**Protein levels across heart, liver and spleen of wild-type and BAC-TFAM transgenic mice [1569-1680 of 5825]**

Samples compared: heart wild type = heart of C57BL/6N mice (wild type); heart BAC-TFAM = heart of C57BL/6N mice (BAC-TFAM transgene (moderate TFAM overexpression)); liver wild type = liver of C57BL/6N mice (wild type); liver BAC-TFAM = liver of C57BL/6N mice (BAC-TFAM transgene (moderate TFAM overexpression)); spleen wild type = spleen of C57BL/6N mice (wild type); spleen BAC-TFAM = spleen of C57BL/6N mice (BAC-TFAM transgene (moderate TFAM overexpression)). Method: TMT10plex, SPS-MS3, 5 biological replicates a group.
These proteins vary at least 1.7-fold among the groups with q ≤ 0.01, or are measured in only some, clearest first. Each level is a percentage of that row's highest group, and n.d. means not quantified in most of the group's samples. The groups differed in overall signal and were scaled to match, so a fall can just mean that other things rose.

Hook1 (Protein Hook homolog 1): heart wild type = 85, heart BAC-TFAM = 87, liver wild type = 100, liver BAC-TFAM = 94, spleen wild type = 12, spleen BAC-TFAM = 13; Spon1 (Spondin-1): heart wild type = 94, heart BAC-TFAM = 100, liver wild type = 9, liver BAC-TFAM = 10, spleen wild type = 9, spleen BAC-TFAM = 10; Atl2 (Atlastin-2): heart wild type = 40, heart BAC-TFAM = 46, liver wild type = 100, liver BAC-TFAM = 92, spleen wild type = 10, spleen BAC-TFAM = 9; Abraxas2 (BRISC complex subunit Abraxas 2): heart wild type = 16, heart BAC-TFAM = 16, liver wild type = 100, liver BAC-TFAM = 98, spleen wild type = 58, spleen BAC-TFAM = 59; Sgcb (Beta-sarcoglycan): heart wild type = 100, heart BAC-TFAM = 94, liver wild type = 2, liver BAC-TFAM = 1, spleen wild type = n.d., spleen BAC-TFAM = n.d.; Sdhaf2 (Succinate dehydrogenase assembly factor 2, mitochondrial): heart wild type = 94, heart BAC-TFAM = 100, liver wild type = 46, liver BAC-TFAM = 46, spleen wild type = 10, spleen BAC-TFAM = 10; Pspc1 (Paraspeckle component 1): heart wild type = 100, heart BAC-TFAM = 100, liver wild type = 14, liver BAC-TFAM = 14, spleen wild type = 83, spleen BAC-TFAM = 81; Asap1 (ArfGAP with SH3 domain, ankyrin repeat and PH domain1): heart wild type = 13, heart BAC-TFAM = 15, liver wild type = 26, liver BAC-TFAM = 29, spleen wild type = 100, spleen BAC-TFAM = 99; Mtx1 (Metaxin-1): heart wild type = 74, heart BAC-TFAM = 100, liver wild type = 79, liver BAC-TFAM = 77, spleen wild type = 5, spleen BAC-TFAM = 5; Sparcl1 (SPARC-like protein 1): heart wild type = 5, heart BAC-TFAM = 9, liver wild type = 82, liver BAC-TFAM = 100, spleen wild type = 32, spleen BAC-TFAM = 47; Abhd14b (Putative protein-lysine deacylase ABHD14B): heart wild type = 14, heart BAC-TFAM = 16, liver wild type = 100, liver BAC-TFAM = 98, spleen wild type = 11, spleen BAC-TFAM = 14; Rmdn2 (Regulator of microtubule dynamics protein 2): heart wild type = 2, heart BAC-TFAM = 2, liver wild type = 89, liver BAC-TFAM = 100, spleen wild type = n.d., spleen BAC-TFAM = n.d.; Nedd8 (Ubiquitin-like protein NEDD8): heart wild type = 100, heart BAC-TFAM = 93, liver wild type = 10, liver BAC-TFAM = 9, spleen wild type = 21, spleen BAC-TFAM = 20; Dhdh (Trans-1,2-dihydrobenzene-1,2-diol dehydrogenase): heart wild type = 60, heart BAC-TFAM = 64, liver wild type = 87, liver BAC-TFAM = 100, spleen wild type = 11, spleen BAC-TFAM = 10; Gabpb1 (GA-binding protein subunit beta-1): heart wild type = 4, heart BAC-TFAM = 3, liver wild type = 4, liver BAC-TFAM = 4, spleen wild type = 100, spleen BAC-TFAM = 98; Rbm17 (Splicing factor 45): heart wild type = 8, heart BAC-TFAM = 8, liver wild type = 30, liver BAC-TFAM = 28, spleen wild type = 100, spleen BAC-TFAM = 93; Adnp (Activity-dependent neuroprotector homeobox protein): heart wild type = 12, heart BAC-TFAM = 11, liver wild type = 56, liver BAC-TFAM = 51, spleen wild type = 100, spleen BAC-TFAM = 98; Poll (DNA polymerase lambda): heart wild type = 20, heart BAC-TFAM = 19, liver wild type = 11, liver BAC-TFAM = 10, spleen wild type = 88, spleen BAC-TFAM = 100; S100a1 (Protein S100-A1): heart wild type = 85, heart BAC-TFAM = 100, liver wild type = 2, liver BAC-TFAM = 3, spleen wild type = n.d., spleen BAC-TFAM = n.d.; Gpx1 (Glutathione peroxidase 1): heart wild type = 9, heart BAC-TFAM = 8, liver wild type = 100, liver BAC-TFAM = 88, spleen wild type = 15, spleen BAC-TFAM = 17; Uap1l1 (UDP-N-acetylhexosamine pyrophosphorylase-like protein 1): heart wild type = 30, heart BAC-TFAM = 26, liver wild type = 9, liver BAC-TFAM = 10, spleen wild type = 100, spleen BAC-TFAM = 89; Cyb5b (Cytochrome b5 type B): heart wild type = 12, heart BAC-TFAM = 16, liver wild type = 86, liver BAC-TFAM = 100, spleen wild type = 4, spleen BAC-TFAM = 3; Herc1 (HECT-type E3 ubiquitin transferase): heart wild type = 4, heart BAC-TFAM = 4, liver wild type = 42, liver BAC-TFAM = 48, spleen wild type = 100, spleen BAC-TFAM = 83.
Plekha2 (Pleckstrin homology domain-containing family A member 2): heart wild type = 55, heart BAC-TFAM = 62, liver wild type = 9, liver BAC-TFAM = 11, spleen wild type = 97, spleen BAC-TFAM = 100; Mrpl13 (Large ribosomal subunit protein uL13m): heart wild type = 100, heart BAC-TFAM = 94, liver wild type = 48, liver BAC-TFAM = 47, spleen wild type = 14, spleen BAC-TFAM = 13; Hgs (Hepatocyte growth factor-regulated tyrosine kinase substrate): heart wild type = 9, heart BAC-TFAM = 6, liver wild type = 100, liver BAC-TFAM = 97, spleen wild type = 28, spleen BAC-TFAM = 27; Uprt (Uracil phosphoribosyltransferase homolog): heart wild type = n.d., heart BAC-TFAM = n.d., liver wild type = 15, liver BAC-TFAM = 15, spleen wild type = 94, spleen BAC-TFAM = 100; Mrpl23 (Large ribosomal subunit protein uL23m): heart wild type = 100, heart BAC-TFAM = 79, liver wild type = 20, liver BAC-TFAM = 18, spleen wild type = 6, spleen BAC-TFAM = 6; Rbbp6 (E3 ubiquitin-protein ligase RBBP6): heart wild type = 12, heart BAC-TFAM = 12, liver wild type = 74, liver BAC-TFAM = 75, spleen wild type = 97, spleen BAC-TFAM = 100; Cnn1 (Calponin-1): heart wild type = 100, heart BAC-TFAM = 83, liver wild type = 5, liver BAC-TFAM = 7, spleen wild type = 48, spleen BAC-TFAM = 49; Ckb (Creatine kinase B-type): heart wild type = 49, heart BAC-TFAM = 56, liver wild type = 12, liver BAC-TFAM = 14, spleen wild type = 100, spleen BAC-TFAM = 96; Hint3 (Adenosine 5'-monophosphoramidase HINT3): heart wild type = 82, heart BAC-TFAM = 100, liver wild type = 29, liver BAC-TFAM = 31, spleen wild type = 5, spleen BAC-TFAM = 5; Letm1 (Mitochondrial proton/calcium exchanger protein): heart wild type = 100, heart BAC-TFAM = 97, liver wild type = 47, liver BAC-TFAM = 43, spleen wild type = 11, spleen BAC-TFAM = 12; Hdac7 (Histone deacetylase 7): heart wild type = 7, heart BAC-TFAM = 6, liver wild type = n.d., liver BAC-TFAM = n.d., spleen wild type = 99, spleen BAC-TFAM = 100; RtcA (RNA 3'-terminal phosphate cyclase): heart wild type = 71, heart BAC-TFAM = 89, liver wild type = 6, liver BAC-TFAM = 10, spleen wild type = 100, spleen BAC-TFAM = 100; Rfc2 (Replication factor C subunit 2): heart wild type = 10, heart BAC-TFAM = 11, liver wild type = 13, liver BAC-TFAM = 13, spleen wild type = 100, spleen BAC-TFAM = 100; Tsfm (Elongation factor Ts, mitochondrial): heart wild type = 100, heart BAC-TFAM = 93, liver wild type = 12, liver BAC-TFAM = 11, spleen wild type = 11, spleen BAC-TFAM = 12; Fam234b (Protein FAM234B): heart wild type = n.d., heart BAC-TFAM = n.d., liver wild type = 100, liver BAC-TFAM = 65, spleen wild type = 2, spleen BAC-TFAM = 2; Prdx6 (Peroxiredoxin-6): heart wild type = 37, heart BAC-TFAM = 38, liver wild type = 88, liver BAC-TFAM = 100, spleen wild type = 10, spleen BAC-TFAM = 10; Smndc1 (Survival of motor neuron-related-splicing factor 30): heart wild type = 6, heart BAC-TFAM = 6, liver wild type = 33, liver BAC-TFAM = 36, spleen wild type = 96, spleen BAC-TFAM = 100; Iqgap1 (Ras GTPase-activating-like protein IQGAP1): heart wild type = 20, heart BAC-TFAM = 20, liver wild type = 11, liver BAC-TFAM = 13, spleen wild type = 86, spleen BAC-TFAM = 100; Bcar3 (Breast cancer anti-estrogen resistance protein 3 homolog): heart wild type = n.d., heart BAC-TFAM = n.d., liver wild type = 6, liver BAC-TFAM = 7, spleen wild type = 100, spleen BAC-TFAM = 99; Borcs7 (BLOC-1-related complex subunit 7): heart wild type = n.d., heart BAC-TFAM = n.d., liver wild type = 9, liver BAC-TFAM = 7, spleen wild type = 97, spleen BAC-TFAM = 100; Fhod1 (FH1/FH2 domain-containing protein 1): heart wild type = 8, heart BAC-TFAM = 10, liver wild type = 12, liver BAC-TFAM = 13, spleen wild type = 92, spleen BAC-TFAM = 100; Map7d1 (MAP7 domain-containing protein 1): heart wild type = 100, heart BAC-TFAM = 96, liver wild type = 15, liver BAC-TFAM = 14, spleen wild type = 21, spleen BAC-TFAM = 23; Maged1 (Melanoma-associated antigen D1): heart wild type = 94, heart BAC-TFAM = 100, liver wild type = 78, liver BAC-TFAM = 73, spleen wild type = 10, spleen BAC-TFAM = 10.
Cnot4 (CCR4-NOT transcription complex subunit 4): heart wild type = 7, heart BAC-TFAM = 8, liver wild type = 100, liver BAC-TFAM = 91, spleen wild type = 63, spleen BAC-TFAM = 70; Thap11 (THAP domain-containing protein 11): heart wild type = 9, heart BAC-TFAM = 5, liver wild type = 7, liver BAC-TFAM = 6, spleen wild type = 100, spleen BAC-TFAM = 95; Gpd1 (Glycerol-3-phosphate dehydrogenase [NAD(+)], cytoplasmic): heart wild type = 42, heart BAC-TFAM = 44, liver wild type = 96, liver BAC-TFAM = 100, spleen wild type = 11, spleen BAC-TFAM = 12; Tbc1d22a (TBC1 domain family member 22A): heart wild type = 48, heart BAC-TFAM = 51, liver wild type = 12, liver BAC-TFAM = 11, spleen wild type = 100, spleen BAC-TFAM = 98; Tab1 (TGF-beta-activated kinase 1 and MAP3K7-binding protein 1): heart wild type = 79, heart BAC-TFAM = 100, liver wild type = 10, liver BAC-TFAM = 11, spleen wild type = 89, spleen BAC-TFAM = 86; Denr (Density-regulated protein): heart wild type = 35, heart BAC-TFAM = 43, liver wild type = 96, liver BAC-TFAM = 100, spleen wild type = 9, spleen BAC-TFAM = 10; Svil (Supervillin): heart wild type = 100, heart BAC-TFAM = 98, liver wild type = 16, liver BAC-TFAM = 15, spleen wild type = 18, spleen BAC-TFAM = 17; Exosc3 (Exosome complex component RRP40): heart wild type = 9, heart BAC-TFAM = 9, liver wild type = n.d., liver BAC-TFAM = n.d., spleen wild type = 100, spleen BAC-TFAM = 99; Prmt1 (Protein arginine N-methyltransferase 1): heart wild type = 6, heart BAC-TFAM = 10, liver wild type = 5, liver BAC-TFAM = 7, spleen wild type = 100, spleen BAC-TFAM = 92; Dnajc2 (DnaJ homolog subfamily C member 2): heart wild type = 15, heart BAC-TFAM = 16, liver wild type = 56, liver BAC-TFAM = 54, spleen wild type = 96, spleen BAC-TFAM = 100; Slc12a9 (Solute carrier family 12 member 9): heart wild type = 9, heart BAC-TFAM = 6, liver wild type = 8, liver BAC-TFAM = 9, spleen wild type = 93, spleen BAC-TFAM = 100; Sqor (Sulfide:quinone oxidoreductase, mitochondrial): heart wild type = 88, heart BAC-TFAM = 100, liver wild type = 70, liver BAC-TFAM = 81, spleen wild type = 9, spleen BAC-TFAM = 9; Cops8 (COP9 signalosome complex subunit 8): heart wild type = 100, heart BAC-TFAM = 98, liver wild type = 11, liver BAC-TFAM = 11, spleen wild type = 15, spleen BAC-TFAM = 15; Zfp384 (Zinc finger protein 384): heart wild type = 12, heart BAC-TFAM = 12, liver wild type = 10, liver BAC-TFAM = 11, spleen wild type = 100, spleen BAC-TFAM = 92; Dvl2 (Segment polarity protein dishevelled homolog DVL-2): heart wild type = 10, heart BAC-TFAM = 7, liver wild type = 38, liver BAC-TFAM = 43, spleen wild type = 100, spleen BAC-TFAM = 95; Tchp (Trichoplein keratin filament-binding protein): heart wild type = n.d., heart BAC-TFAM = n.d., liver wild type = 5, liver BAC-TFAM = 8, spleen wild type = 100, spleen BAC-TFAM = 98; Rpn1 (Dolichyl-diphosphooligosaccharide--protein glycosyltransferase subunit 1): heart wild type = 12, heart BAC-TFAM = 10, liver wild type = 96, liver BAC-TFAM = 100, spleen wild type = 37, spleen BAC-TFAM = 35; Agps (Alkyldihydroxyacetonephosphate synthase, peroxisomal): heart wild type = 71, heart BAC-TFAM = 70, liver wild type = 12, liver BAC-TFAM = 14, spleen wild type = 95, spleen BAC-TFAM = 100; Afg2a (ATPase family gene 2 protein homolog A): heart wild type = 14, heart BAC-TFAM = 13, liver wild type = 18, liver BAC-TFAM = 19, spleen wild type = 93, spleen BAC-TFAM = 100; Scnm1 (Sodium channel modifier 1): heart wild type = 8, heart BAC-TFAM = 9, liver wild type = 42, liver BAC-TFAM = 44, spleen wild type = 100, spleen BAC-TFAM = 86; Setdb1 (Histone-lysine N-methyltransferase SETDB1): heart wild type = 12, heart BAC-TFAM = 13, liver wild type = 15, liver BAC-TFAM = 15, spleen wild type = 92, spleen BAC-TFAM = 100; Lyve1 (Lymphatic vessel endothelial hyaluronic acid receptor 1): heart wild type = 73, heart BAC-TFAM = 100, liver wild type = 14, liver BAC-TFAM = 10, spleen wild type = 5, spleen BAC-TFAM = 5; Sorbs1 (Sorbin and SH3 domain containing 1): heart wild type = 100, heart BAC-TFAM = 98, liver wild type = 14, liver BAC-TFAM = 12, spleen wild type = 15, spleen BAC-TFAM = 14.
Btaf1 (B-TFIID TATA-box binding protein associated factor 1): heart wild type = n.d., heart BAC-TFAM = n.d., liver wild type = 8, liver BAC-TFAM = 8, spleen wild type = 100, spleen BAC-TFAM = 98; Sts (Steryl-sulfatase): heart wild type = 12, heart BAC-TFAM = 13, liver wild type = 91, liver BAC-TFAM = 100, spleen wild type = 61, spleen BAC-TFAM = 68; Herpud1 (Homocysteine-responsive endoplasmic reticulum-resident ubiquitin-like domain member 1 protein): heart wild type = 33, heart BAC-TFAM = 26, liver wild type = 98, liver BAC-TFAM = 100, spleen wild type = 7, spleen BAC-TFAM = 7; Ces2g (Carboxylic ester hydrolase): heart wild type = 7, heart BAC-TFAM = 6, liver wild type = 73, liver BAC-TFAM = 100, spleen wild type = 18, spleen BAC-TFAM = 13; Mst1 (Hepatocyte growth factor-like protein): heart wild type = 92, heart BAC-TFAM = 100, liver wild type = 3, liver BAC-TFAM = 4, spleen wild type = n.d., spleen BAC-TFAM = n.d.; Atp5po (ATP synthase peripheral stalk subunit OSCP, mitochondrial): heart wild type = 100, heart BAC-TFAM = 94, liver wild type = 14, liver BAC-TFAM = 12, spleen wild type = 5, spleen BAC-TFAM = 5; Cks1b (Cyclin-dependent kinases regulatory subunit 1): heart wild type = 11, heart BAC-TFAM = 12, liver wild type = 10, liver BAC-TFAM = 8, spleen wild type = 100, spleen BAC-TFAM = 68; Pex14 (Peroxisomal membrane protein PEX14): heart wild type = 55, heart BAC-TFAM = 58, liver wild type = 92, liver BAC-TFAM = 100, spleen wild type = 13, spleen BAC-TFAM = 14; Sp1 (Transcription factor Sp1): heart wild type = n.d., heart BAC-TFAM = n.d., liver wild type = 2, liver BAC-TFAM = 2, spleen wild type = 95, spleen BAC-TFAM = 100; Mbl1 (Mannose-binding protein A): heart wild type = 4, heart BAC-TFAM = 3, liver wild type = 100, liver BAC-TFAM = 71, spleen wild type = n.d., spleen BAC-TFAM = n.d.; Rpusd3 (Mitochondrial mRNA pseudouridine synthase Rpusd3): heart wild type = 100, heart BAC-TFAM = 100, liver wild type = 7, liver BAC-TFAM = 6, spleen wild type = 9, spleen BAC-TFAM = 10; Ndufb6 (NADH dehydrogenase [ubiquinone] 1 beta subcomplex subunit 6): heart wild type = 94, heart BAC-TFAM = 100, liver wild type = 31, liver BAC-TFAM = 30, spleen wild type = 5, spleen BAC-TFAM = 4; Plbd2 (Putative phospholipase B-like 2): heart wild type = 11, heart BAC-TFAM = 12, liver wild type = 100, liver BAC-TFAM = 92, spleen wild type = 95, spleen BAC-TFAM = 89; Pdp2 ([Pyruvate dehydrogenase [acetyl-transferring]]-phosphatase 2, mitochondrial): heart wild type = 79, heart BAC-TFAM = 100, liver wild type = 35, liver BAC-TFAM = 29, spleen wild type = 10, spleen BAC-TFAM = 10; Exoc2 (Exocyst complex component 2): heart wild type = 10, heart BAC-TFAM = 10, liver wild type = 53, liver BAC-TFAM = 53, spleen wild type = 96, spleen BAC-TFAM = 100; Acss2 (Acetyl-coenzyme A synthetase, cytoplasmic): heart wild type = 29, heart BAC-TFAM = 30, liver wild type = 67, liver BAC-TFAM = 100, spleen wild type = 5, spleen BAC-TFAM = 5; Sun2 (SUN domain-containing protein 2): heart wild type = 86, heart BAC-TFAM = 100, liver wild type = 9, liver BAC-TFAM = 12, spleen wild type = 71, spleen BAC-TFAM = 73; Syn2 (Synapsin-2): heart wild type = 100, heart BAC-TFAM = 97, liver wild type = n.d., liver BAC-TFAM = n.d., spleen wild type = 8, spleen BAC-TFAM = 7; Mical3 ([F-actin]-monooxygenase MICAL3): heart wild type = 100, heart BAC-TFAM = 97, liver wild type = 12, liver BAC-TFAM = 13, spleen wild type = 49, spleen BAC-TFAM = 48; Aktip (AKT-interacting protein): heart wild type = 79, heart BAC-TFAM = 100, liver wild type = 30, liver BAC-TFAM = 33, spleen wild type = 8, spleen BAC-TFAM = 9; Kank3 (KN motif and ankyrin repeat domain-containing protein 3): heart wild type = 94, heart BAC-TFAM = 100, liver wild type = 13, liver BAC-TFAM = 13, spleen wild type = 38, spleen BAC-TFAM = 36; Bpnt1 (3'(2'),5'-bisphosphate nucleotidase 1): heart wild type = 42, heart BAC-TFAM = 42, liver wild type = 97, liver BAC-TFAM = 100, spleen wild type = 10, spleen BAC-TFAM = 10; Cyld (Ubiquitin carboxyl-terminal hydrolase CYLD): heart wild type = 21, heart BAC-TFAM = 24, liver wild type = 10, liver BAC-TFAM = 9, spleen wild type = 100, spleen BAC-TFAM = 98.
Acp6 (Lysophosphatidic acid phosphatase type 6): heart wild type = 87, heart BAC-TFAM = 100, liver wild type = 74, liver BAC-TFAM = 62, spleen wild type = 11, spleen BAC-TFAM = 10; Ftsj3 (pre-rRNA 2'-O-ribose RNA methyltransferase FTSJ3): heart wild type = 10, heart BAC-TFAM = 10, liver wild type = 19, liver BAC-TFAM = 17, spleen wild type = 99, spleen BAC-TFAM = 100; Mob1a/Mob1b (MOB kinase activator 1A): heart wild type = 12, heart BAC-TFAM = 12, liver wild type = 100, liver BAC-TFAM = 89, spleen wild type = 22, spleen BAC-TFAM = 21; Lrp1 (Prolow-density lipoprotein receptor-related protein 1): heart wild type = 11, heart BAC-TFAM = 14, liver wild type = 98, liver BAC-TFAM = 100, spleen wild type = 26, spleen BAC-TFAM = 26; Rprd2 (Regulation of nuclear pre-mRNA domain-containing protein 2): heart wild type = 12, heart BAC-TFAM = 12, liver wild type = 19, liver BAC-TFAM = 18, spleen wild type = 100, spleen BAC-TFAM = 97; Nbr1 (Next to BRCA1 gene 1 protein): heart wild type = 79, heart BAC-TFAM = 76, liver wild type = 100, liver BAC-TFAM = 72, spleen wild type = 12, spleen BAC-TFAM = 11; Cox7a2 (Cytochrome c oxidase subunit 7A2, mitochondrial): heart wild type = 100, heart BAC-TFAM = 96, liver wild type = 48, liver BAC-TFAM = 45, spleen wild type = 12, spleen BAC-TFAM = 12; Ncoa7 (Nuclear receptor coactivator 7): heart wild type = n.d., heart BAC-TFAM = n.d., liver wild type = 5, liver BAC-TFAM = 3, spleen wild type = 100, spleen BAC-TFAM = 95; Mrps15 (Small ribosomal subunit protein uS15m): heart wild type = 93, heart BAC-TFAM = 100, liver wild type = 87, liver BAC-TFAM = 73, spleen wild type = 14, spleen BAC-TFAM = 17; Minpp1 (Multiple inositol polyphosphate phosphatase 1): heart wild type = 89, heart BAC-TFAM = 100, liver wild type = 57, liver BAC-TFAM = 60, spleen wild type = 10, spleen BAC-TFAM = 11; Rpusd4 (Pseudouridylate synthase RPUSD4, mitochondrial): heart wild type = 100, heart BAC-TFAM = 52, liver wild type = 2, liver BAC-TFAM = 2, spleen wild type = 2, spleen BAC-TFAM = 3; Thoc1 (THO complex subunit 1): heart wild type = 13, heart BAC-TFAM = 13, liver wild type = 67, liver BAC-TFAM = 68, spleen wild type = 95, spleen BAC-TFAM = 100; Tinf2 (TERF1-interacting nuclear factor 2): heart wild type = n.d., heart BAC-TFAM = n.d., liver wild type = 7, liver BAC-TFAM = 7, spleen wild type = 100, spleen BAC-TFAM = 96; Hbq1b (Globin d1): heart wild type = 6, heart BAC-TFAM = 6, liver wild type = n.d., liver BAC-TFAM = n.d., spleen wild type = 100, spleen BAC-TFAM = 98; Nbn (Nibrin): heart wild type = 11, heart BAC-TFAM = 11, liver wild type = 44, liver BAC-TFAM = 40, spleen wild type = 100, spleen BAC-TFAM = 92; Stambp (STAM-binding protein): heart wild type = 41, heart BAC-TFAM = 43, liver wild type = 13, liver BAC-TFAM = 13, spleen wild type = 96, spleen BAC-TFAM = 100; Zfp36l2 (mRNA decay activator protein ZFP36L2): heart wild type = n.d., heart BAC-TFAM = n.d., liver wild type = 8, liver BAC-TFAM = 9, spleen wild type = 100, spleen BAC-TFAM = 94; Cyc1 (Cytochrome c1, heme protein, mitochondrial): heart wild type = 74, heart BAC-TFAM = 100, liver wild type = 27, liver BAC-TFAM = 25, spleen wild type = 6, spleen BAC-TFAM = 7; Ptgr3 (Prostaglandin reductase-3): heart wild type = 100, heart BAC-TFAM = 99, liver wild type = 46, liver BAC-TFAM = 51, spleen wild type = 11, spleen BAC-TFAM = 11; Hdgfl3 (Hepatoma-derived growth factor-related protein 3): heart wild type = 100, heart BAC-TFAM = 82, liver wild type = 10, liver BAC-TFAM = 13, spleen wild type = 14, spleen BAC-TFAM = 14.